Title: Staphylococcus aureus NCTC 8325 proteome after isocyanide I16 treatment in exponential and stationary growth (1 to 58 of 466)

I16 is a synthetic monoisonitrile (isocyanide) antibacterial. It covalently modifies the active-site cysteines of two essential enzymes: FabF, a condensing enzyme in fatty acid elongation, and GlmS, the first committed enzyme of the hexosamine pathway that supplies peptidoglycan precursors. Cultures of S. aureus NCTC 8325 were grown with the DMSO vehicle or with 0.39 µM or 3.13 µM I16, and whole-cell proteomes were taken in exponential and in stationary phase.

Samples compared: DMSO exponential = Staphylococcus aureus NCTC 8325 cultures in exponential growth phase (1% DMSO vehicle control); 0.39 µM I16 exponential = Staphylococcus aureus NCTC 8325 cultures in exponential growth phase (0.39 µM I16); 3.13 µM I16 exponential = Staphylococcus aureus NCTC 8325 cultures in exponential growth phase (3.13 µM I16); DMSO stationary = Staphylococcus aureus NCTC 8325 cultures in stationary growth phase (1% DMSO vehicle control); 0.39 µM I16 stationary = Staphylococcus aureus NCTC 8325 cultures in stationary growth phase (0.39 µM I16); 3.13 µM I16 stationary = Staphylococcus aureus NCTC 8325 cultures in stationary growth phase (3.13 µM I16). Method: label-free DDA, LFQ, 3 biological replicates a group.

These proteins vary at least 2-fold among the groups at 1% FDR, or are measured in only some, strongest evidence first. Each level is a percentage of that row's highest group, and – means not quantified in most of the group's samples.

* SAOUHSC_00113 (Aldehyde-alcohol dehydrogenase) [Q2G1K9] — DMSO exponential = 100, 0.39 µM I16 exponential = 64, 3.13 µM I16 exponential = 35, DMSO stationary = 39, 0.39 µM I16 stationary = 18, 3.13 µM I16 stationary = 4
* SAOUHSC_00196 (enoyl-CoA hydratase) [Q2G1C9] — DMSO exponential = 2, 0.39 µM I16 exponential = 1, 3.13 µM I16 exponential = 1, DMSO stationary = 59, 0.39 µM I16 stationary = 100, 3.13 µM I16 stationary = 50
* copA (Copper-exporting P-type ATPase) [Q2FV64] — DMSO exponential = 2, 0.39 µM I16 exponential = 15, 3.13 µM I16 exponential = 97, DMSO stationary = 4, 0.39 µM I16 stationary = 11, 3.13 µM I16 stationary = 100
* psuG (Pseudouridine-5-phosphate glycosidase) [Q2G163] — DMSO exponential = 2, 0.39 µM I16 exponential = 12, 3.13 µM I16 exponential = 20, DMSO stationary = 16, 0.39 µM I16 stationary = 35, 3.13 µM I16 stationary = 100
* argG (Argininosuccinate synthase) [Q2FZU1] — DMSO exponential = 16, 0.39 µM I16 exponential = 10, 3.13 µM I16 exponential = 3, DMSO stationary = 66, 0.39 µM I16 stationary = 86, 3.13 µM I16 stationary = 100
* SAOUHSC_00195 (Probable acetyl-CoA acyltransferase) [Q2G1D0] — DMSO exponential = 2, 0.39 µM I16 exponential = 2, 3.13 µM I16 exponential = 2, DMSO stationary = 44, 0.39 µM I16 stationary = 100, 3.13 µM I16 stationary = 43
* emp (Extracellular matrix protein-binding protein emp) [Q2G012] — DMSO exponential = 2, 0.39 µM I16 exponential = 5, 3.13 µM I16 exponential = 3, DMSO stationary = 19, 0.39 µM I16 stationary = 23, 3.13 µM I16 stationary = 100
* hlgB (Gamma-hemolysin component B) [Q2FVK1] — DMSO exponential = 4, 0.39 µM I16 exponential = <1, 3.13 µM I16 exponential = 3, DMSO stationary = 100, 0.39 µM I16 stationary = 22, 3.13 µM I16 stationary = 24
* SAOUHSC_00156 (DUF871 domain-containing protein) [Q2G1G7] — DMSO exponential = 12, 0.39 µM I16 exponential = 5, 3.13 µM I16 exponential = 4, DMSO stationary = 100, 0.39 µM I16 stationary = 92, 3.13 µM I16 stationary = 44
* copZ (Copper chaperone CopZ) [Q2FV63] — DMSO exponential = 5, 0.39 µM I16 exponential = 30, 3.13 µM I16 exponential = 94, DMSO stationary = 10, 0.39 µM I16 stationary = 15, 3.13 µM I16 stationary = 100
* SAOUHSC_02161 (MHC class II analog protein) [Q2FWW1] — DMSO exponential = 5, 0.39 µM I16 exponential = 4, 3.13 µM I16 exponential = 2, DMSO stationary = 100, 0.39 µM I16 stationary = 61, 3.13 µM I16 stationary = 58
* SAOUHSC_01794 (Glyceraldehyde-3-phosphate dehydrogenase) [Q2FXP2] — DMSO exponential = 15, 0.39 µM I16 exponential = 7, 3.13 µM I16 exponential = 4, DMSO stationary = 91, 0.39 µM I16 stationary = 100, 3.13 µM I16 stationary = 50
* murQ (N-acetylmuramic acid 6-phosphate etherase) [Q2G1G6] — DMSO exponential = 22, 0.39 µM I16 exponential = 9, 3.13 µM I16 exponential = 2, DMSO stationary = 100, 0.39 µM I16 stationary = 85, 3.13 µM I16 stationary = 52
* hly (Alpha-hemolysin) [Q2G1X0] — DMSO exponential = 5, 0.39 µM I16 exponential = 2, 3.13 µM I16 exponential = 1, DMSO stationary = 100, 0.39 µM I16 stationary = 59, 3.13 µM I16 stationary = 16
* SAOUHSC_02708 (Gamma-hemolysin h-gamma-ii subunit, putative) [Q2FVK3] — DMSO exponential = 4, 0.39 µM I16 exponential = 2, 3.13 µM I16 exponential = 5, DMSO stationary = 13, 0.39 µM I16 stationary = 30, 3.13 µM I16 stationary = 100
* SAOUHSC_00158 (PTS system MurNAc-GlcNAc-specific EIIBC component) [Q2G1G5] — DMSO exponential = 25, 0.39 µM I16 exponential = 17, 3.13 µM I16 exponential = 12, DMSO stationary = 100, 0.39 µM I16 stationary = 73, 3.13 µM I16 stationary = 45
* argH (Argininosuccinate lyase) [Q2FZU2] — DMSO exponential = 18, 0.39 µM I16 exponential = 11, 3.13 µM I16 exponential = 5, DMSO stationary = 59, 0.39 µM I16 stationary = 81, 3.13 µM I16 stationary = 100
* SAOUHSC_01114 (Fibrinogen-binding protein) [Q2FZB8] — DMSO exponential = 4, 0.39 µM I16 exponential = 30, 3.13 µM I16 exponential = 86, DMSO stationary = 15, 0.39 µM I16 stationary = 25, 3.13 µM I16 stationary = 100
* esaA (Type VII secretion system accessory factor EsaA) [Q2G188] — DMSO exponential = 16, 0.39 µM I16 exponential = 29, 3.13 µM I16 exponential = 5, DMSO stationary = 88, 0.39 µM I16 stationary = 100, 3.13 µM I16 stationary = 38
* hlgC (Gamma-hemolysin component C) [Q2FVK2] — DMSO exponential = 9, 0.39 µM I16 exponential = 4, 3.13 µM I16 exponential = 6, DMSO stationary = 100, 0.39 µM I16 stationary = 20, 3.13 µM I16 stationary = 50
* SAOUHSC_02581 (DUF1641 domain-containing protein) [Q2FVW0] — DMSO exponential = 4, 0.39 µM I16 exponential = 3, 3.13 µM I16 exponential = 3, DMSO stationary = 100, 0.39 µM I16 stationary = 73, 3.13 µM I16 stationary = 6
* SAOUHSC_00160 (MurR/RpiR family transcriptional regulator) [Q2G1G4] — DMSO exponential = 17, 0.39 µM I16 exponential = 15, 3.13 µM I16 exponential = 5, DMSO stationary = 100, 0.39 µM I16 stationary = 55, 3.13 µM I16 stationary = 23
* SAOUHSC_01761 (DUF4930 family protein) [Q2FXS4] — DMSO exponential = 15, 0.39 µM I16 exponential = 21, 3.13 µM I16 exponential = 100, DMSO stationary = 10, 0.39 µM I16 stationary = 18, 3.13 µM I16 stationary = 76
* arcC2 (Carbamate kinase 2) [Q7X2S2] — DMSO exponential = 14, 0.39 µM I16 exponential = 7, 3.13 µM I16 exponential = 11, DMSO stationary = 53, 0.39 µM I16 stationary = 66, 3.13 µM I16 stationary = 100
* SAOUHSC_02724 (Uncharacterized protein) [Q2FVI6] — DMSO exponential = 4, 0.39 µM I16 exponential = 13, 3.13 µM I16 exponential = 76, DMSO stationary = 28, 0.39 µM I16 stationary = 28, 3.13 µM I16 stationary = 100
* arcA (Arginine deiminase) [Q2FUX7] — DMSO exponential = 15, 0.39 µM I16 exponential = 7, 3.13 µM I16 exponential = 13, DMSO stationary = 62, 0.39 µM I16 stationary = 69, 3.13 µM I16 stationary = 100
* SAOUHSC_02582 (Putative formate dehydrogenase SAOUHSC_02582) [Q2FVV9] — DMSO exponential = 48, 0.39 µM I16 exponential = 35, 3.13 µM I16 exponential = 14, DMSO stationary = 100, 0.39 µM I16 stationary = 96, 3.13 µM I16 stationary = 41
* argF (Ornithine carbamoyltransferase) [Q2FUX8] — DMSO exponential = 16, 0.39 µM I16 exponential = 8, 3.13 µM I16 exponential = 13, DMSO stationary = 59, 0.39 µM I16 stationary = 72, 3.13 µM I16 stationary = 100
* drp35 (Lactonase drp35) [Q2FUS8] — DMSO exponential = 16, 0.39 µM I16 exponential = 26, 3.13 µM I16 exponential = 95, DMSO stationary = 26, 0.39 µM I16 stationary = 39, 3.13 µM I16 stationary = 100
* SAOUHSC_02265 (Accessory gene regulator protein A) [Q2FWM4] — DMSO exponential = 28, 0.39 µM I16 exponential = 20, 3.13 µM I16 exponential = 12, DMSO stationary = 100, 0.39 µM I16 stationary = 80, 3.13 µM I16 stationary = 34
* esxA (Type VII secretion system extracellular protein A) [Q2G189] — DMSO exponential = 23, 0.39 µM I16 exponential = 28, 3.13 µM I16 exponential = 12, DMSO stationary = 82, 0.39 µM I16 stationary = 100, 3.13 µM I16 stationary = 52
* SAOUHSC_01991 (ABC transporter, permease protein, putative) [Q2FX86] — DMSO exponential = 2, 0.39 µM I16 exponential = 4, 3.13 µM I16 exponential = 24, DMSO stationary = 62, 0.39 µM I16 stationary = 100, 3.13 µM I16 stationary = 72
* SAOUHSC_00284 (5-nucleotidase, lipoprotein e(P4) family) [Q2G170] — DMSO exponential = 48, 0.39 µM I16 exponential = 57, 3.13 µM I16 exponential = 10, DMSO stationary = 100, 0.39 µM I16 stationary = 97, 3.13 µM I16 stationary = 68
* SAOUHSC_01031 (Cytochrome d ubiquinol oxidase, subunit I, putative) [Q2FZH3] — DMSO exponential = 13, 0.39 µM I16 exponential = 60, 3.13 µM I16 exponential = 100, DMSO stationary = 22, 0.39 µM I16 stationary = 34, 3.13 µM I16 stationary = 44
* pdp (Pyrimidine-nucleoside phosphorylase) [Q2FWC1] — DMSO exponential = 26, 0.39 µM I16 exponential = 46, 3.13 µM I16 exponential = 58, DMSO stationary = 41, 0.39 µM I16 stationary = 59, 3.13 µM I16 stationary = 100
* ftnA (Bacterial non-heme ferritin) [Q2FWZ8] — DMSO exponential = 45, 0.39 µM I16 exponential = 30, 3.13 µM I16 exponential = 18, DMSO stationary = 100, 0.39 µM I16 stationary = 63, 3.13 µM I16 stationary = 24
* SAOUHSC_02620 (DUF805 domain-containing protein) [Q2FVS2] — DMSO exponential = 42, 0.39 µM I16 exponential = 39, 3.13 µM I16 exponential = 16, DMSO stationary = 100, 0.39 µM I16 stationary = 80, 3.13 µM I16 stationary = 32
* isaB (Immunodominant staphylococcal antigen B) [Q2FUX3] — DMSO exponential = 10, 0.39 µM I16 exponential = 19, 3.13 µM I16 exponential = 17, DMSO stationary = 100, 0.39 µM I16 stationary = 85, 3.13 µM I16 stationary = 52
* arcC1 (Carbamate kinase 1) [Q2FZA9] — DMSO exponential = 24, 0.39 µM I16 exponential = 29, 3.13 µM I16 exponential = 15, DMSO stationary = 46, 0.39 µM I16 stationary = 70, 3.13 µM I16 stationary = 100
* SAOUHSC_01110 (Fibrinogen-binding protein) [Q2FZC2] — DMSO exponential = 14, 0.39 µM I16 exponential = 31, 3.13 µM I16 exponential = 19, DMSO stationary = 52, 0.39 µM I16 stationary = 85, 3.13 µM I16 stationary = 100
* SAOUHSC_02086 (PV83 orf 4-like protein-related protein) [Q2FX20] — DMSO exponential = 100, 0.39 µM I16 exponential = 67, 3.13 µM I16 exponential = 13, DMSO stationary = 25, 0.39 µM I16 stationary = 48, 3.13 µM I16 stationary = 28
* pckA (Phosphoenolpyruvate carboxykinase (ATP)) [Q2G1W2] — DMSO exponential = 27, 0.39 µM I16 exponential = 21, 3.13 µM I16 exponential = 21, DMSO stationary = 100, 0.39 µM I16 stationary = 93, 3.13 µM I16 stationary = 73
* hemA (Glutamyl-tRNA reductase) [Q2FXQ9] — DMSO exponential = 4, 0.39 µM I16 exponential = 57, 3.13 µM I16 exponential = 100, DMSO stationary = –, 0.39 µM I16 stationary = 7, 3.13 µM I16 stationary = 16
* SAOUHSC_01846 (Putative long chain fatty acid-CoA ligase VraA) [Q2G294] — DMSO exponential = 17, 0.39 µM I16 exponential = 19, 3.13 µM I16 exponential = 25, DMSO stationary = 89, 0.39 µM I16 stationary = 100, 3.13 µM I16 stationary = 47
* SAOUHSC_02443 (Alkaline shock response membrane anchor protein AmaP) [Q2FW64] — DMSO exponential = 54, 0.39 µM I16 exponential = 34, 3.13 µM I16 exponential = 21, DMSO stationary = 100, 0.39 µM I16 stationary = 79, 3.13 µM I16 stationary = 33
* SAOUHSC_02013 (Uncharacterized protein SAOUHSC_02013) [P0A0K3] — DMSO exponential = 65, 0.39 µM I16 exponential = 37, 3.13 µM I16 exponential = 12, DMSO stationary = 100, 0.39 µM I16 stationary = 91, 3.13 µM I16 stationary = 24
* msrA2 (Peptide methionine sulfoxide reductase MsrA 2) [P0A086] — DMSO exponential = 21, 0.39 µM I16 exponential = 28, 3.13 µM I16 exponential = 100, DMSO stationary = 20, 0.39 µM I16 stationary = 25, 3.13 µM I16 stationary = 64
* SAOUHSC_00049 (AAA_12 domain-containing protein) [Q2G1Q4] — DMSO exponential = 33, 0.39 µM I16 exponential = 39, 3.13 µM I16 exponential = 16, DMSO stationary = 88, 0.39 µM I16 stationary = 100, 3.13 µM I16 stationary = 54
* SAOUHSC_00291 (PfkB family carbohydrate kinase family, putative) [Q2G164] — DMSO exponential = –, 0.39 µM I16 exponential = 13, 3.13 µM I16 exponential = 13, DMSO stationary = 6, 0.39 µM I16 stationary = 20, 3.13 µM I16 stationary = 100
* SAOUHSC_00827 (Histidine phosphatase family protein) [Q2G1T1] — DMSO exponential = 31, 0.39 µM I16 exponential = 22, 3.13 µM I16 exponential = 20, DMSO stationary = 100, 0.39 µM I16 stationary = 27, 3.13 µM I16 stationary = 9
* SAOUHSC_02589 (MurR/RpiR family transcriptional regulator) [Q2FVV2] — DMSO exponential = 53, 0.39 µM I16 exponential = 25, 3.13 µM I16 exponential = 7, DMSO stationary = 100, 0.39 µM I16 stationary = 91, 3.13 µM I16 stationary = 47
* asd (Aspartate-semialdehyde dehydrogenase) [Q2FYP0] — DMSO exponential = 81, 0.39 µM I16 exponential = 60, 3.13 µM I16 exponential = 18, DMSO stationary = 100, 0.39 µM I16 stationary = 78, 3.13 µM I16 stationary = 25
* SAOUHSC_00717 (DM13 domain-containing protein) [Q2G2G0] — DMSO exponential = 32, 0.39 µM I16 exponential = 25, 3.13 µM I16 exponential = 34, DMSO stationary = 100, 0.39 µM I16 stationary = 84, 3.13 µM I16 stationary = 99
* essC (Type VII secretion system protein EssC) [Q2G184] — DMSO exponential = 5, 0.39 µM I16 exponential = 6, 3.13 µM I16 exponential = 23, DMSO stationary = 100, 0.39 µM I16 stationary = 74, 3.13 µM I16 stationary = 22
* SAOUHSC_01979 (HTH cro/C1-type domain-containing protein) [Q2FX98] — DMSO exponential = 100, 0.39 µM I16 exponential = 82, 3.13 µM I16 exponential = 62, DMSO stationary = 28, 0.39 µM I16 stationary = 27, 3.13 µM I16 stationary = 28
* SAOUHSC_00808 (DUF5067 domain-containing protein) [Q2G019] — DMSO exponential = 36, 0.39 µM I16 exponential = 47, 3.13 µM I16 exponential = 22, DMSO stationary = 100, 0.39 µM I16 stationary = 87, 3.13 µM I16 stationary = 68
* SAOUHSC_02604 (SDR family oxidoreductase) [Q2FVT8] — DMSO exponential = 49, 0.39 µM I16 exponential = 45, 3.13 µM I16 exponential = 21, DMSO stationary = 88, 0.39 µM I16 stationary = 100, 3.13 µM I16 stationary = 61
* SAOUHSC_01321 (Threonine synthase) [Q2FYV3] — DMSO exponential = 42, 0.39 µM I16 exponential = 21, 3.13 µM I16 exponential = 25, DMSO stationary = 86, 0.39 µM I16 stationary = 100, 3.13 µM I16 stationary = 37

The copper-export pair CopA and CopZ rises steeply with I16 dose in both growth phases, although the compound is not reported to change intracellular copper. Proteins of peptidoglycan recycling fall with dose, including MurQ and the MurNAc-GlcNAc PTS component; the same holds for alpha-hemolysin, gamma-hemolysin components B and C, and AgrA, which peak in untreated stationary cultures. In stationary phase, the arginine deiminase pathway (ArcA, ArgF, carbamate kinase) and ArgG/ArgH increase with dose, and ribosomal proteins are generally higher in exponential than in stationary cultures.